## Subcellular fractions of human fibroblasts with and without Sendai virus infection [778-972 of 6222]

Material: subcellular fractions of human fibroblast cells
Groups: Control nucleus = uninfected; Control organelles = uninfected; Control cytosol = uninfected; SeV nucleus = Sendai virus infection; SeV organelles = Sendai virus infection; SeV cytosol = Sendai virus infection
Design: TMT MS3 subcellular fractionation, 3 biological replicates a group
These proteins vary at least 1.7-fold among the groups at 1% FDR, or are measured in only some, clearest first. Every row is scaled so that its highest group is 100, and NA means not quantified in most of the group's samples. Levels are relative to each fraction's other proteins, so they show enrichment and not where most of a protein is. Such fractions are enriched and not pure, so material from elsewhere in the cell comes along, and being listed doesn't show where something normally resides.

gene,Control nucleus,Control organelles,Control cytosol,SeV nucleus,SeV organelles,SeV cytosol
SOAT1,72,87,16,70,100,14
PPP2R2A,7,8,96,9,8,100
HNMT,9,15,86,9,15,100
YWHAH,14,16,100,13,21,98
RAD21,89,25,10,100,17,9
SF3A3,86,15,17,100,12,17
SREK1,88,15,13,100,12,9
NIT1,15,14,86,13,14,100
MAPK9,12,16,98,11,16,100
RPS6KA3,14,23,92,13,26,100
GTPBP1,16,38,93,15,37,100
BAZ1B,88,16,15,100,16,14
PRKCB,13,20,93,14,25,100
MICU2,79,100,15,67,90,13
ATP5PD,74,100,12,72,86,12
UBA5,13,24,99,11,28,100
ARK2N,47,12,89,46,11,100
BCL7B,93,13,21,100,10,22
PTGS2,29,28,12,100,85,15
VAMP5,39,87,7,38,100,7
ABCD3,59,100,16,63,90,15
TTC1,12,17,85,12,19,100
THRAP3,95,14,24,100,14,17
LMCD1,17,21,100,15,21,99
CLIP1,16,21,100,17,23,98
SMCHD1,95,19,17,100,18,16
HMBS,16,16,99,15,18,100
GSDMD,13,23,100,11,26,92
HLA-B,39,77,14,46,100,10
GBF1,15,29,100,15,34,92
CNP,51,93,17,56,100,18
PSIP1,100,20,14,88,18,11
REXO4,100,24,13,95,21,12
MAP2K1,15,32,92,15,34,100
NFKB1,16,21,100,34,19,89
BIRC6,18,26,97,17,27,100
CTDSPL2,99,18,14,100,16,12
SMARCB1,100,15,12,86,13,12
RHEB,14,28,100,15,29,93
PCNA,52,13,90,50,13,100
ALAD,12,12,98,12,14,100
MALT1,17,32,95,18,31,100
PIP4P2,29,100,15,27,95,14
TXNL1,20,16,97,19,16,100
ZNF384,86,15,11,100,14,8
Mgu,14,13,98,14,15,100
PPP4R3A,100,17,60,90,13,64
TCEAL3,10,8,90,8,10,100
LMNA,96,21,16,100,16,14
NUDT21,96,26,16,100,22,14
SF3B6,100,17,12,86,13,9
ICAM1,44,45,11,83,100,13
MCM6,100,19,80,94,18,88
SON,100,26,18,97,19,15
HNRNPA0,83,16,11,100,14,8
SLC33A1,80,93,14,78,100,11
LASP1,20,18,100,16,20,90
CDC5L,91,21,18,100,18,16
TMEM237,68,100,15,70,99,13
PIN1,27,16,90,29,14,100
NIFK,100,21,17,97,20,15
MAFF,90,14,11,100,17,9
PPIL3,24,11,92,25,11,100
H1-0,100,14,14,87,13,14
TPR,100,16,23,96,16,17
PBRM1,100,19,17,98,18,15
CXorf38,14,21,91,16,22,100
C6orf89,75,100,15,74,89,13
NOPCHAP1,25,13,100,25,15,89
WDR4,37,12,89,31,12,100
DCTPP1,12,8,99,10,9,100
MYBBP1A,94,25,14,100,19,12
PARN,94,14,30,100,14,26
LEMD3,100,24,13,89,21,13
MAPK1,18,24,96,19,25,100
AKT2,17,36,97,15,36,100
CKAP4,92,100,16,92,100,18
GNA11,67,100,14,64,99,14
DPYD,12,14,100,13,17,99
MME,42,100,15,40,86,15
NAXE,16,16,87,17,16,100
FTO,23,14,93,18,15,100
ANKRD28,14,28,100,16,26,98
SEC16A,16,25,100,17,27,91
PXN,14,17,94,13,19,100
RBM39,98,21,20,100,19,17
IDE,11,13,89,12,13,100
TCOF1,94,18,21,100,17,19
TAB1,19,24,90,15,21,100
PDCL,15,22,100,13,21,92
ATAD3B,80,100,20,79,100,18
ITGB1,75,100,17,75,100,18
PPP2CA,14,13,100,14,13,94
IKBKG,12,16,100,13,16,76
VPS4A,17,32,100,17,32,100
SLC7A2,44,95,10,54,100,10
SMARCD2,98,18,16,100,16,14
FOXC2,95,14,14,100,12,13
NONO,94,23,17,100,18,16
ALDH16A1,17,24,100,16,25,98
ZNF638,100,20,16,93,17,14
RBBP4,100,17,35,99,11,37
NOC2L,100,20,17,92,17,15
KIFC1,75,25,14,100,17,11
TAF15,100,11,22,95,12,17
SNU13,90,15,16,100,12,13
NEDD4L,14,22,100,15,25,95
ELOB,24,14,100,22,15,84
RFC1,96,21,16,100,18,16
MICOS13,79,100,11,82,89,9
MAGT1,83,100,15,79,92,15
PTTG1IP,29,100,9,31,80,9
HSPA8,21,18,100,21,21,98
WDR46,100,25,15,92,20,14
PPAT,11,14,100,12,16,94
DNPH1,10,13,95,11,15,100
ATP6V1A,19,30,100,19,31,98
RRM2B,12,15,98,13,18,100
SLC39A14,36,81,9,41,100,11
SLC3A2,65,100,18,66,93,19
NSD2,100,22,16,98,19,15
VAPA,60,100,17,63,95,16
PMM1,18,32,98,17,29,100
KTN1,80,100,16,79,99,16
ARMC6,13,20,100,14,23,88
NOL7,100,14,13,77,13,10
UMPS,18,29,99,19,35,100
PSPC1,100,26,18,97,22,17
RABL6,16,26,97,14,25,100
IFI16,87,24,17,100,25,16
TBC1D4,15,24,100,18,26,88
SEPHS1,98,16,45,100,13,42
UBA7,11,18,99,11,19,100
NFKB2,15,21,100,25,22,80
FAM20B,50,100,14,53,94,14
QDPR,16,16,96,18,16,100
SRRM1,86,13,18,100,13,14
USP14,19,19,99,20,20,100
MTA1,100,19,16,95,18,14
USP13,21,17,100,19,20,100
NTAN1,12,12,87,13,14,100
MTDH,81,100,19,79,87,15
EMG1,100,25,17,97,23,17
MTA2,100,14,17,93,12,15
TRIP13,13,28,89,12,33,100
H1-3,82,23,10,100,14,8
RP2,43,100,15,48,96,16
MYO9B,18,38,100,17,40,99
CASP1,14,19,94,13,22,100
TBC1D13,15,25,98,16,24,100
TTC27,13,24,99,11,23,100
DOHH,11,10,100,11,13,99
VDAC3,74,100,13,72,96,13
ANKRD54,17,15,99,15,16,100
TP53I11,86,100,14,86,97,11
CLEC3B,11,38,88,9,44,100
AKAP11,19,29,100,18,30,99
ELP5,12,15,95,13,18,100
HSPA4L,17,17,99,18,17,100
ANXA11,17,29,92,17,27,100
PPP2R3A,15,26,98,17,28,100
DR1,50,14,76,49,15,100
TGFB1I1,18,20,90,19,23,100
OSBPL11,17,29,91,16,29,100
STAMBP,12,19,92,13,20,100
EMC4,72,94,13,72,100,16
SARS1,17,47,100,18,48,99
RANBP3,61,16,99,55,15,100
SMARCC1,88,16,15,100,15,12
HDGFL2,94,14,94,92,14,100
PSMA1,28,19,100,27,18,94
GRHPR,15,17,98,16,17,100
MARS1,15,32,100,16,29,99
GMPS,25,17,87,21,19,100
COPA,18,28,98,18,31,100
H3C15,95,17,7,100,9,7
KHSRP,100,24,21,97,21,18
MAPK3,17,26,97,15,27,100
MAPKAPK2,16,30,95,16,30,100
COX5B,84,100,14,79,90,13
ATP1A1,62,99,19,60,100,18
JPT2,17,16,91,16,17,100
HLCS,17,23,97,17,24,100
PDCL3,17,25,92,19,24,100
SCRN2,12,9,100,13,11,99
TMTC3,95,100,18,82,100,15
PRKDC,100,29,19,98,24,18
LETM1,72,100,11,67,88,11
RIOK3,13,30,94,13,27,100
TBCEL,15,19,93,15,19,100
ZYX,22,19,99,22,22,100
GOLGB1,44,100,20,42,92,19
PITPNB,16,26,96,18,29,100
ZNF512B,100,19,14,100,16,13
CISD1,60,100,13,53,83,11